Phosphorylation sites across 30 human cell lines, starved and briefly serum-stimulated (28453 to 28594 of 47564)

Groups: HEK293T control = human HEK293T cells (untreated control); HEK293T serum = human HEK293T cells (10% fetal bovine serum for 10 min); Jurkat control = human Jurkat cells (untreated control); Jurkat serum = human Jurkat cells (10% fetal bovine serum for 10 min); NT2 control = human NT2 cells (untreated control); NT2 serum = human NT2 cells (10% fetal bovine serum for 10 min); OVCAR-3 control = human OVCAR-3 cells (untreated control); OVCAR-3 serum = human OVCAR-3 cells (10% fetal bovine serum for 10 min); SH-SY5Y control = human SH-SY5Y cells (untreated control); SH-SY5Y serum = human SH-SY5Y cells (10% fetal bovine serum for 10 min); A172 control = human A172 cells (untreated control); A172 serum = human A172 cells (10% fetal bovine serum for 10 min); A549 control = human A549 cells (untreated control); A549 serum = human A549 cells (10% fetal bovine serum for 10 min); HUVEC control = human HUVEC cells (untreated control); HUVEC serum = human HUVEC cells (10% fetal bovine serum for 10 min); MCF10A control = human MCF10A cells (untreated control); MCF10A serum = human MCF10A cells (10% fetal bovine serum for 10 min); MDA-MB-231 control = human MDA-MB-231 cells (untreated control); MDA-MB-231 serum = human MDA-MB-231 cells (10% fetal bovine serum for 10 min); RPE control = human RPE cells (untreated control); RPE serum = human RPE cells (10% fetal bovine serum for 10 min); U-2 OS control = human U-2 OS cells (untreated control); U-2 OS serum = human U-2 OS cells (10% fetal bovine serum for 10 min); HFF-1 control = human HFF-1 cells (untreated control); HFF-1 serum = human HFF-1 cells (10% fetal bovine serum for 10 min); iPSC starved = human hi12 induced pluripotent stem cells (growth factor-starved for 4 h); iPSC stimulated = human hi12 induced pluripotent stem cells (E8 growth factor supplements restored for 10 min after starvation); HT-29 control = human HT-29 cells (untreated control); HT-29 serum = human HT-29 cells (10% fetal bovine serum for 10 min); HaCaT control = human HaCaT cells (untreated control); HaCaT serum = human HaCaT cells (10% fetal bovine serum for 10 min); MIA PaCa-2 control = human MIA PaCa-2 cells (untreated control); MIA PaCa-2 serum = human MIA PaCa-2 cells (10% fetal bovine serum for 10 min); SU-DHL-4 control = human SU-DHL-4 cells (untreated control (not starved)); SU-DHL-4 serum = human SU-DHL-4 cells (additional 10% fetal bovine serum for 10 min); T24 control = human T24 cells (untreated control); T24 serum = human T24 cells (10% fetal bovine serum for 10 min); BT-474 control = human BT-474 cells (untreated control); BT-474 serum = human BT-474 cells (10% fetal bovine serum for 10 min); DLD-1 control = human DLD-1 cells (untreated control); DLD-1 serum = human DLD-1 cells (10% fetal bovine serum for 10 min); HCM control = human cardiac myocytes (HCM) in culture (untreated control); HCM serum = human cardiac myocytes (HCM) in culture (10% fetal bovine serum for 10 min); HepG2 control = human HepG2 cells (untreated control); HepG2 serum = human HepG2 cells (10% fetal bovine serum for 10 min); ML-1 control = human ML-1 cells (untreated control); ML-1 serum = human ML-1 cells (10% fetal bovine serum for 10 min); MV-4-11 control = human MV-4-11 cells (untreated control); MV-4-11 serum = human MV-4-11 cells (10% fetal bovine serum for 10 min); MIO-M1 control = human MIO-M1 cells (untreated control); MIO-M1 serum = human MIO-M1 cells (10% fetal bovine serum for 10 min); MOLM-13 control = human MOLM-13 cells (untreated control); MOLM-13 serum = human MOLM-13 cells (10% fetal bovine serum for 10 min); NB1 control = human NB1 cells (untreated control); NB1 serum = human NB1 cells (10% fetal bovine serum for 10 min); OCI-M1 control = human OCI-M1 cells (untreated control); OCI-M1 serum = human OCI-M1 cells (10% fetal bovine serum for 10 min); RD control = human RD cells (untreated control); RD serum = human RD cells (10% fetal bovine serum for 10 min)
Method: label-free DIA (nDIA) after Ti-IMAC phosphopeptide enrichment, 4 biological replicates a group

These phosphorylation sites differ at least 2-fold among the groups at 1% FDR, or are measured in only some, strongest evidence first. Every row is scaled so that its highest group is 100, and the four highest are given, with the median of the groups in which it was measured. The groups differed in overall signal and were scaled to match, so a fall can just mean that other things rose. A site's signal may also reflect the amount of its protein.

Gene,Site,Protein id,Name,Levels
DDX18,S105,Q9NVP1,ATP-dependent RNA helicase DDX18,"OCI-M1 serum (100), MOLM-13 serum (36), MOLM-13 control (33), NT2 control (32), median of 16 (13)"
TNK1,S582,Q13470,Non-receptor tyrosine-protein kinase TNK1,"OVCAR-3 serum (100), HaCaT control (66), DLD-1 serum (58), BT-474 serum (54), median of 12 (35)"
GNG12,S41,Q9UBI6,Guanine nucleotide-binding protein G(I)/G(S)/G(O) subunit gamma-12,"RPE serum (100), ML-1 control (80), A172 control (64), A172 serum (53), median of 18 (14)"
PPP1R13L,S268,Q8WUF5,RelA-associated inhibitor,"HaCaT control (100), HaCaT serum (28), HT-29 control (17), HT-29 serum (11), median of 12 (3)"
ATXN2,S431,Q99700,Ataxin-2,"T24 serum (100), MIA PaCa-2 serum (77), MIA PaCa-2 control (51), SH-SY5Y serum (17), median of 12 (8)"
METTL2B,T154,Q6P1Q9,tRNA N(3)-cytidine methyltransferase METTL2B,"OVCAR-3 control (100), OVCAR-3 serum (97), SU-DHL-4 control (87), SU-DHL-4 serum (78), median of 60 (44)"
SAMD1,S161,Q6SPF0,Sterile alpha motif domain-containing protein 1,"NB1 serum (100), OCI-M1 control (98), OCI-M1 serum (95), SU-DHL-4 control (91), median of 60 (38)"
GNL2,S389,Q13823,Nucleolar GTP-binding protein 2,"OCI-M1 control (100), OCI-M1 serum (85), MOLM-13 control (56), MOLM-13 serum (43), median of 10 (9)"
AMPH,S293,P49418,Amphiphysin,"MIO-M1 control (100), A172 control (40), HFF-1 control (37), A172 serum (19), median of 10 (13)"
ZNF322,S391,Q6U7Q0,Zinc finger protein 322,"HepG2 control (100), HepG2 serum (97), BT-474 serum (58), iPSC stimulated (49), median of 22 (16)"
KMT2A,S532,Q03164,Histone-lysine N-methyltransferase 2A,"HT-29 serum (100), MIA PaCa-2 serum (87), T24 control (67), T24 serum (64), median of 22 (15)"
MYOF,S2005,Q9NZM1,Myoferlin,"HaCaT control (100), HaCaT serum (85), MIO-M1 serum (32), A549 control (4), median of 6 (4)"
CPNE3,S60,O75131,Copine-3,"HepG2 serum (100), HepG2 control (72), HCM serum (50), MCF10A serum (36), median of 24 (9)"
RPL5,T232,P46777,Large ribosomal subunit protein uL18,"RD serum (100), RD control (80), MDA-MB-231 serum (79), DLD-1 serum (70), median of 34 (33)"
BCLAF1,Y219,Q9NYF8,Bcl-2-associated transcription factor 1,"HepG2 serum (100), HEK293T serum (99), HepG2 control (94), HEK293T control (93), median of 38 (46)"
PCNX1,S904,Q96RV3,Pecanex-like protein 1,"HCM control (100), MCF10A serum (77), MCF10A control (68), SU-DHL-4 control (68), median of 28 (36)"
EPHA2,S579,P29317,Ephrin type-A receptor 2,"MDA-MB-231 control (100), RPE serum (79), RPE control (46), MIO-M1 serum (39), median of 18 (7)"
LUC7L3,S425,O95232,Luc7-like protein 3,"HaCaT control (100), SU-DHL-4 serum (92), HaCaT serum (85), MIA PaCa-2 control (76), median of 20 (54)"
AHNAK,S2010,Q09666,Neuroblast differentiation-associated protein AHNAK,"HCM control (100), HaCaT serum (72), T24 control (71), MIO-M1 serum (58), median of 14 (21)"
PSPC1,S164,Q8WXF1,Paraspeckle component 1,"iPSC starved (100), iPSC stimulated (76), MOLM-13 serum (58), HepG2 control (57), median of 28 (22)"
NOP56,S519,O00567,Nucleolar protein 56,"Jurkat serum (100), Jurkat control (91), OCI-M1 control (13), OCI-M1 serum (10), median of 10 (9)"
BMPR2,S375,Q13873,Bone morphogenetic protein receptor type-2,"HUVEC serum (100), HFF-1 control (96), HCM control (86), HUVEC control (83), median of 22 (52)"
TELO2,S836,Q9Y4R8,Telomere length regulation protein TEL2 homolog,"HEK293T control (100), T24 serum (86), T24 control (66), Jurkat control (61), median of 54 (25)"
BHMT,S330,Q93088,Betaine--homocysteine S-methyltransferase 1,"HepG2 serum (100), iPSC stimulated (85), iPSC starved (84), HepG2 control (59), median of 10 (35)"
SENP3,T176,Q9H4L4,Sentrin-specific protease 3,"OCI-M1 control (100), OCI-M1 serum (81), ML-1 control (62), NB1 control (56), median of 34 (18)"
NAT10,S934,Q9H0A0,RNA cytidine acetyltransferase,"MIA PaCa-2 control (100), MIA PaCa-2 serum (90), Jurkat control (62), SU-DHL-4 serum (57), median of 6 (57)"
RGL1,S392,Q9NZL6,Ral guanine nucleotide dissociation stimulator-like 1,"ML-1 control (100), ML-1 serum (59), HCM control (33), HCM serum (27), median of 6 (27)"
PPP6R3,S722,Q5H9R7,Serine/threonine-protein phosphatase 6 regulatory subunit 3,"OCI-M1 control (100), OCI-M1 serum (80), BT-474 control (19), BT-474 serum (13), median of 28 (7)"
USO1,S106,O60763,General vesicular transport factor p115,"MOLM-13 serum (100), MOLM-13 control (74), MV-4-11 serum (59), MCF10A serum (49), median of 26 (20)"
MINK1,S749,Q8N4C8,Misshapen-like kinase 1,"HFF-1 control (100), HCM control (81), MDA-MB-231 control (56), HCM serum (38), median of 12 (26)"
BCLAF1,S268,Q9NYF8,Bcl-2-associated transcription factor 1,"HEK293T control (100), HEK293T serum (88), SH-SY5Y control (86), SH-SY5Y serum (80), median of 60 (41)"
MSL1,S70,Q68DK7,Male-specific lethal 1 homolog,"Jurkat serum (100), Jurkat control (71), SU-DHL-4 control (46), SU-DHL-4 serum (39), median of 6 (39)"
RPL28,S2,P46779,Large ribosomal subunit protein eL28,"MOLM-13 control (100), SU-DHL-4 control (98), MOLM-13 serum (94), SU-DHL-4 serum (71), median of 14 (18)"
GPRC5B,T389,Q9NZH0,G-protein coupled receptor family C group 5 member B,"ML-1 serum (100), ML-1 control (98), A172 control (91), A172 serum (91), median of 22 (11)"
KMT2B,S1032,Q9UMN6,Histone-lysine N-methyltransferase 2B,"A172 serum (100), MOLM-13 serum (84), MOLM-13 control (83), A172 control (63), median of 20 (49)"
BLTP1,S1552,Q2LD37,Bridge-like lipid transfer protein family member 1,"iPSC starved (100), OCI-M1 serum (69), OCI-M1 control (60), iPSC stimulated (59), median of 14 (25)"
HJURP,S128,Q8NCD3,Holliday junction recognition protein,"MDA-MB-231 control (100), OCI-M1 control (72), DLD-1 serum (60), MOLM-13 control (55), median of 26 (11)"
NUP214,T437,P35658,Nuclear pore complex protein Nup214,"T24 serum (100), MIA PaCa-2 serum (94), RD serum (90), RD control (90), median of 60 (43)"
SOX13,S83,Q9UN79,Transcription factor SOX-13,"BT-474 control (100), BT-474 serum (98), NT2 serum (72), iPSC stimulated (67), median of 12 (29)"
INTS10,S231,Q9NVR2,Integrator complex subunit 10,"Jurkat serum (100), Jurkat control (99), NT2 control (90), NT2 serum (81), median of 60 (45)"
CAMSAP2,S1268,Q08AD1,Calmodulin-regulated spectrin-associated protein 2,"T24 control (100), SH-SY5Y serum (87), SH-SY5Y control (59), OVCAR-3 control (36), median of 16 (25)"
KANSL3,S540,Q9P2N6,KAT8 regulatory NSL complex subunit 3,"Jurkat control (100), Jurkat serum (85), MOLM-13 control (68), MOLM-13 serum (61), median of 8 (51)"
EIF4ENIF1,S564,Q9NRA8,Eukaryotic translation initiation factor 4E transporter,"MV-4-11 serum (100), MV-4-11 control (96), SU-DHL-4 control (83), BT-474 control (82), median of 60 (57)"
BCORL1,S117,Q5H9F3,BCL-6 corepressor-like protein 1,"SH-SY5Y serum (100), MIA PaCa-2 control (66), OVCAR-3 serum (56), A549 control (53), median of 20 (24)"
DGKD,T299,Q16760,Diacylglycerol kinase delta,"U-2 OS control (100), U-2 OS serum (95), RPE serum (33), RPE control (20), median of 10 (10)"
NUAK1,S503,O60285,NUAK family SNF1-like kinase 1,"A172 serum (100), U-2 OS serum (60), A172 control (35), iPSC stimulated (7), median of 8 (3)"
KIF4A,S1013,O95239,Chromosome-associated kinesin KIF4A,"Jurkat control (100), A549 serum (76), Jurkat serum (71), iPSC stimulated (66), median of 20 (35)"
GTF2IRD1,S664,Q9UHL9,General transcription factor II-I repeat domain-containing protein 1,"RPE serum (100), MCF10A control (94), RPE control (78), NT2 serum (75), median of 20 (19)"
VPS13D,S2692,Q5THJ4,Intermembrane lipid transfer protein VPS13D,"HaCaT control (100), HaCaT serum (96), MIA PaCa-2 serum (72), OVCAR-3 control (71), median of 58 (27)"
VPS11,S924,Q9H270,Vacuolar protein sorting-associated protein 11 homolog,"HCM control (100), HFF-1 control (88), HCM serum (85), HFF-1 serum (80), median of 14 (25)"
FGFR3,S408,P22607,Fibroblast growth factor receptor 3,"HepG2 control (100), HepG2 serum (83), NT2 control (40), NT2 serum (36), median of 6 (36)"
TTC28,S1770,Q96AY4,Tetratricopeptide repeat protein 28,"HUVEC control (100), HCM serum (72), HUVEC serum (72), HepG2 serum (69), median of 16 (29)"
VCPIP1,S997,Q96JH7,Deubiquitinating protein VCPIP1,"NT2 control (100), MDA-MB-231 control (92), NT2 serum (58), MDA-MB-231 serum (27), median of 6 (27)"
INIP,S50,Q9NRY2,SOSS complex subunit C,"MIO-M1 serum (100), T24 serum (61), BT-474 serum (60), HCM serum (53), median of 22 (12)"
SLC23A2,S71,Q9UGH3,Solute carrier family 23 member 2,"HepG2 control (100), HepG2 serum (64), ML-1 control (9), ML-1 serum (5), median of 12 (2)"
PRRT3,S928,Q5FWE3,Proline-rich transmembrane protein 3,"RPE control (100), OVCAR-3 control (92), HFF-1 control (60), A172 serum (57), median of 20 (19)"
RGS3,S401,P49796,Regulator of G-protein signaling 3,"HUVEC serum (100), HT-29 serum (35), HT-29 control (31), HUVEC control (23), median of 24 (8)"
ASF1A,T176,Q9Y294,Histone chaperone ASF1A,"SU-DHL-4 serum (100), HEK293T control (58), OCI-M1 control (20), SU-DHL-4 control (1), median of 6 (1)"
BLTP3A,S928,Q6BDS2,Bridge-like lipid transfer protein family member 3A,"Jurkat control (100), SU-DHL-4 control (89), SU-DHL-4 serum (58), HaCaT serum (52), median of 18 (16)"
PRRX2,S179,Q99811,Paired mesoderm homeobox protein 2,"HCM control (100), HCM serum (71), HFF-1 serum (65), HFF-1 control (58), median of 10 (23)"
PFKP,S783,Q01813,"ATP-dependent 6-phosphofructokinase, platelet type","Jurkat serum (100), MDA-MB-231 serum (71), OCI-M1 serum (63), A549 serum (61), median of 26 (18)"
AJM1,S509,C9J069,Apical junction component 1 homolog,"A172 control (100), A172 serum (70), HT-29 serum (41), HT-29 control (34), median of 10 (20)"
PPP1R13B,T588,Q96KQ4,Apoptosis-stimulating of p53 protein 1,"NB1 control (100), NB1 serum (76), BT-474 serum (69), BT-474 control (67), median of 14 (24)"
PHACTR4,S451,Q8IZ21,Phosphatase and actin regulator 4,"NT2 serum (100), NT2 control (57), OCI-M1 serum (18), OCI-M1 control (1)"
SRCIN1,S503,Q9C0H9,SRC kinase signaling inhibitor 1,"BT-474 control (100), BT-474 serum (87), SH-SY5Y control (3), SH-SY5Y serum (2)"
ICE1,S1699,Q9Y2F5,Little elongation complex subunit 1,"MIA PaCa-2 control (100), MIA PaCa-2 serum (72), U-2 OS serum (70), iPSC stimulated (70), median of 48 (31)"
TFPT,S167,P0C1Z6,TCF3 fusion partner,"SU-DHL-4 control (100), MOLM-13 control (58), SU-DHL-4 serum (48), HT-29 serum (43), median of 32 (16)"
TRAFD1,S327,O14545,TRAF-type zinc finger domain-containing protein 1,"HaCaT serum (100), HaCaT control (90), HFF-1 control (76), HFF-1 serum (74), median of 58 (45)"
MARS1,S825,P56192,"Methionine--tRNA ligase, cytoplasmic","HepG2 serum (100), HepG2 control (97), MCF10A control (89), OCI-M1 control (77), median of 60 (43)"
BOLA1,S45,Q9Y3E2,BolA-like protein 1,"Jurkat serum (100), Jurkat control (84), HEK293T serum (55), HEK293T control (40), median of 24 (16)"
PROSER2,S328,Q86WR7,Proline and serine-rich protein 2,"MCF10A serum (100), MCF10A control (82), MDA-MB-231 serum (8), A549 control (5), median of 10 (4)"
SNAPC1,S292,Q16533,snRNA-activating protein complex subunit 1,"T24 serum (100), HaCaT control (79), NT2 control (59), HaCaT serum (58), median of 16 (36)"
PSEN1,S43,P49768,Presenilin-1,"T24 control (100), MCF10A control (90), MCF10A serum (86), OVCAR-3 serum (86), median of 60 (55)"
RPS3A,T242,P61247,Small ribosomal subunit protein eS1,"Jurkat serum (100), Jurkat control (100), HEK293T control (82), iPSC stimulated (82), median of 42 (34)"
AKAP12,T904,Q02952,A-kinase anchor protein 12,"HCM control (100), HCM serum (78), OVCAR-3 serum (59), OVCAR-3 control (48), median of 12 (11)"
CIT,T1306,O14578,Citron Rho-interacting kinase,"T24 control (100), T24 serum (49), U-2 OS control (45), NT2 serum (40), median of 44 (17)"
CEP170,S1225,Q5SW79,Centrosomal protein of 170 kDa,"HCM control (100), HCM serum (61), T24 control (20), RD control (19), median of 24 (5)"
MAP2K3,S286,P46734,Dual specificity mitogen-activated protein kinase kinase 3,"SU-DHL-4 control (100), SU-DHL-4 serum (68), HepG2 control (31), MOLM-13 control (28), median of 10 (21)"
MBD5,S238,Q9P267,Methyl-CpG-binding domain protein 5,"HT-29 control (100), HT-29 serum (94), SH-SY5Y control (93), SH-SY5Y serum (70), median of 26 (30)"
DEAF1,T434,O75398,Deformed epidermal autoregulatory factor 1 homolog,"DLD-1 control (100), BT-474 serum (93), RPE serum (76), MIO-M1 serum (76), median of 30 (22)"
ZNF609,S576,O15014,Zinc finger protein 609,"HT-29 control (100), HT-29 serum (97), A549 control (79), A549 serum (77), median of 60 (37)"
TDP2,T92,O95551,Tyrosyl-DNA phosphodiesterase 2,"SH-SY5Y serum (100), NT2 serum (44), A172 serum (37), HEK293T serum (33), median of 16 (14)"
MED12,T2165,Q93074,Mediator of RNA polymerase II transcription subunit 12,"OVCAR-3 serum (100), U-2 OS serum (99), HCM control (97), HUVEC serum (71), median of 20 (9)"
FZR1,S151,Q9UM11,Fizzy-related protein homolog,"Jurkat control (100), Jurkat serum (97), RD control (33), HEK293T control (32), median of 28 (15)"
AHDC1,T1401,Q5TGY3,Transcription factor Gibbin,"iPSC starved (100), MDA-MB-231 control (59), MDA-MB-231 serum (2), iPSC stimulated (<1)"
DBN1,S341,Q16643,Drebrin,"ML-1 control (100), ML-1 serum (<1)"
WNK2,S1818,Q9Y3S1,Serine/threonine-protein kinase WNK2,"OVCAR-3 serum (100), iPSC stimulated (63), HEK293T serum (57), NT2 serum (30), median of 14 (5)"
BCKDHA,S47,P12694,"2-oxoisovalerate dehydrogenase subunit alpha, mitochondrial","MOLM-13 serum (100), MV-4-11 serum (87), MV-4-11 control (75), Jurkat serum (41), median of 16 (30)"
USP40,S1233,Q9NVE5,Ubiquitin carboxyl-terminal hydrolase 40,"A172 serum (100), A172 control (71), HCM serum (35), ML-1 control (27), median of 20 (18)"
KIF24,S584,Q5T7B8,Kinesin-like protein KIF24,"U-2 OS serum (100), SU-DHL-4 serum (94), SU-DHL-4 control (86), MOLM-13 control (85), median of 40 (21)"
MAP4,S71,P27816,Microtubule-associated protein 4,"NB1 control (100), NB1 serum (96), MIO-M1 serum (44), T24 control (36), median of 22 (16)"
ZNF318,S709,Q5VUA4,Zinc finger protein 318,"SU-DHL-4 control (100), SU-DHL-4 serum (88), SH-SY5Y control (26), SH-SY5Y serum (25), median of 20 (7)"
PTGES3,S64,Q15185,Prostaglandin E synthase 3,"MOLM-13 control (100), MOLM-13 serum (58), MV-4-11 control (31), MV-4-11 serum (20), median of 10 (10)"
STX12,S139,Q86Y82,Syntaxin-12,"HEK293T control (100), SU-DHL-4 serum (52), T24 serum (37), MIA PaCa-2 control (32), median of 8 (19)"
RBBP8,S593,Q99708,DNA endonuclease RBBP8,"U-2 OS serum (100), HaCaT serum (95), MIO-M1 serum (91), T24 serum (77), median of 14 (6)"
AFDN,S391,P55196,Afadin,"SH-SY5Y control (100), SH-SY5Y serum (76), HepG2 control (48), HepG2 serum (45), median of 20 (22)"
RALY,T84,Q9UKM9,RNA-binding protein Raly,"HepG2 control (100), HepG2 serum (80), SU-DHL-4 control (47), HUVEC serum (40), median of 28 (11)"
AKAP9,S2476,Q99996,A-kinase anchor protein 9,"HFF-1 control (100), HFF-1 serum (75), ML-1 serum (60), ML-1 control (23), median of 8 (22)"
TMPRSS13,S85,Q9BYE2,Transmembrane protease serine 13,"BT-474 control (100), BT-474 serum (78), HaCaT control (2), HaCaT serum (<1)"
C2CD5,S852,Q86YS7,C2 domain-containing protein 5,"HCM serum (100), T24 control (91), MDA-MB-231 serum (90), NT2 control (90), median of 60 (65)"
VPS9D1,T317,Q9Y2B5,VPS9 domain-containing protein 1,"BT-474 serum (100), BT-474 control (85), HCM control (65), ML-1 control (44), median of 18 (9)"
TTLL5,Y1045,Q6EMB2,Tubulin polyglutamylase TTLL5,"T24 control (100), T24 serum (55), OVCAR-3 control (49), Jurkat control (41), median of 26 (10)"
ADD2,S617,P35612,Beta-adducin,"NT2 control (100), SH-SY5Y control (99), SU-DHL-4 serum (20), SU-DHL-4 control (16), median of 14 (6)"
ZNF251,T582,Q9BRH9,Zinc finger protein 251,"ML-1 serum (100), HaCaT serum (38), HaCaT control (1), ML-1 control (<1)"
PTPN3,S370,P26045,Tyrosine-protein phosphatase non-receptor type 3,"MCF10A control (100), MCF10A serum (86), OVCAR-3 control (47), OVCAR-3 serum (41), median of 26 (20)"
SYNE2,S873,Q8WXH0,Nesprin-2,"OVCAR-3 control (100), OVCAR-3 serum (83), SH-SY5Y control (49), BT-474 control (43), median of 14 (35)"
CCSAP,S156,Q6IQ19,"Centriole, cilia and spindle-associated protein","ML-1 control (100), ML-1 serum (88), SH-SY5Y serum (79), SH-SY5Y control (65), median of 8 (12)"
USP34,S3503,Q70CQ2,Ubiquitin carboxyl-terminal hydrolase 34,"MV-4-11 control (100), MV-4-11 serum (96), MOLM-13 control (3), MOLM-13 serum (2)"
MYO9B,S766,Q13459,Unconventional myosin-IXb,"HCM serum (100), HCM control (98), MIO-M1 serum (88), HUVEC serum (84), median of 26 (20)"
IST1,S214,P53990,IST1 homolog,"HepG2 serum (100), HepG2 control (99), MV-4-11 serum (87), NT2 control (84), median of 12 (66)"
ARHGAP4,S766,P98171,Rho GTPase-activating protein 4,"SU-DHL-4 control (100), SU-DHL-4 serum (74), OCI-M1 control (69), OCI-M1 serum (66), median of 10 (22)"
TAF7,S201,Q15545,Transcription initiation factor TFIID subunit 7,"A172 serum (100), A172 control (90), HepG2 serum (72), HUVEC control (67), median of 60 (49)"
MYB,S532,P10242,Transcriptional activator Myb,"Jurkat control (100), Jurkat serum (20), MOLM-13 control (11), MV-4-11 control (9), median of 8 (7)"
CDCA2,S407,Q69YH5,Cell division cycle-associated protein 2,"U-2 OS serum (100), U-2 OS control (92), HEK293T control (41), NT2 serum (30), median of 16 (10)"
EEF2,S573,P13639,Elongation factor 2,"U-2 OS control (100), MOLM-13 control (88), MOLM-13 serum (87), NT2 control (66), median of 12 (30)"
MTHFD1,S482,P11586,"C-1-tetrahydrofolate synthase, cytoplasmic","OCI-M1 serum (100), OCI-M1 control (96), HT-29 control (56), HT-29 serum (36), median of 6 (36)"
UBN1,T166,Q9NPG3,Ubinuclein-1,"HEK293T serum (100), HEK293T control (44), A549 serum (39), MDA-MB-231 serum (28), median of 12 (21)"
RRBP1,S155,Q9P2E9,Ribosome-binding protein 1,"HepG2 control (100), HepG2 serum (72), HCM control (72), T24 control (59), median of 10 (40)"
CDKN1A,S98,P38936,Cyclin-dependent kinase inhibitor 1,"HCM control (100), HFF-1 serum (29), HUVEC control (24), MCF10A serum (23), median of 16 (12)"
ZBTB1,S305,Q9Y2K1,Zinc finger and BTB domain-containing protein 1,"OVCAR-3 serum (100), T24 serum (66), SU-DHL-4 serum (46), HaCaT serum (24), median of 14 (9)"
RIF1,S1151,Q5UIP0,Telomere-associated protein RIF1,"Jurkat control (100), OVCAR-3 control (67), HaCaT serum (37), HEK293T serum (34), median of 16 (15)"
SVIL,S905,O95425,Supervillin,"HCM control (100), HCM serum (70), HaCaT control (18), HaCaT serum (7), median of 6 (7)"
WEE2,T139,P0C1S8,Wee1-like protein kinase 2,"BT-474 serum (100), BT-474 control (48), HEK293T control (1), HEK293T serum (<1)"
UBFD1,S70,O14562,Ubiquitin domain-containing protein UBFD1,"HepG2 control (100), ML-1 serum (91), BT-474 serum (43), BT-474 control (38), median of 16 (22)"
AKAP13,S1647,Q12802,A-kinase anchor protein 13,"A549 serum (100), SU-DHL-4 serum (93), A549 control (89), A172 serum (65), median of 18 (18)"
MKNK1,S437,Q9BUB5,MAP kinase-interacting serine/threonine-protein kinase 1,"MV-4-11 serum (100), MOLM-13 control (53), MV-4-11 control (32), MOLM-13 serum (31), median of 10 (29)"
EPB41L1,S443,Q9H4G0,Band 4.1-like protein 1,"HaCaT control (100), A549 serum (59), MDA-MB-231 serum (34), HaCaT serum (31), median of 20 (11)"
ENAH,T502,Q8N8S7,Protein enabled homolog,"BT-474 control (100), NT2 control (67), BT-474 serum (42), OVCAR-3 control (40), median of 8 (32)"
GFI1,S98,Q99684,Zinc finger protein Gfi-1,"MOLM-13 serum (100), MOLM-13 control (75), Jurkat serum (19), Jurkat control (<1)"
MLF1,S8,P58340,Myeloid leukemia factor 1,"iPSC stimulated (100), OVCAR-3 serum (41), T24 serum (28), RPE serum (24), median of 20 (11)"
C11orf96,S96,Q7Z7L8,Uncharacterized protein C11orf96,"SH-SY5Y serum (100), SH-SY5Y control (75), NB1 serum (46), NB1 control (24), median of 6 (24)"
DBF4,S354,Q9UBU7,Protein DBF4 homolog A,"DLD-1 serum (100), SH-SY5Y serum (46), RD control (37), SH-SY5Y control (30), median of 18 (17)"
ATF7IP,S429,Q6VMQ6,Activating transcription factor 7-interacting protein 1,"U-2 OS serum (100), OCI-M1 serum (96), OCI-M1 control (65), MDA-MB-231 serum (60), median of 12 (14)"
BAG6,T350,P46379,Large proline-rich protein BAG6,"HepG2 serum (100), DLD-1 control (96), MIO-M1 control (91), OCI-M1 control (87), median of 48 (23)"
EPOP,S67,A6NHQ4,Elongin BC and Polycomb repressive complex 2-associated protein,"BT-474 serum (100), A549 serum (90), SH-SY5Y serum (87), BT-474 control (87), median of 28 (34)"
FANCD2,S891,Q9BXW9,Fanconi anemia group D2 protein,"SU-DHL-4 serum (100), Jurkat serum (89), MOLM-13 control (81), MOLM-13 serum (69), median of 30 (26)"
MYBL1,T557,P10243,Myb-related protein A,"MDA-MB-231 control (100), MIO-M1 control (39), NB1 control (35), MDA-MB-231 serum (31), median of 10 (15)"
SPAG9,S272,O60271,C-Jun-amino-terminal kinase-interacting protein 4,"MIA PaCa-2 control (100), MIA PaCa-2 serum (83), RD serum (21), T24 serum (21), median of 24 (8)"
OSBPL10,S322,Q9BXB5,Oxysterol-binding protein-related protein 10,"ML-1 serum (100), HepG2 serum (72), HepG2 control (59), ML-1 control (24), median of 10 (15)"
ARHGAP6,S113,O43182,Rho GTPase-activating protein 6,"SH-SY5Y serum (100), SH-SY5Y control (76), MIO-M1 serum (52), MIO-M1 control (34), median of 12 (8)"
NACC1,S330,Q96RE7,Nucleus accumbens-associated protein 1,"iPSC starved (100), NT2 serum (88), NT2 control (87), iPSC stimulated (74), median of 10 (8)"
RERE,S613,Q9P2R6,Arginine-glutamic acid dipeptide repeats protein,"SU-DHL-4 control (100), SU-DHL-4 serum (74), HaCaT control (38), HaCaT serum (26), median of 8 (13)"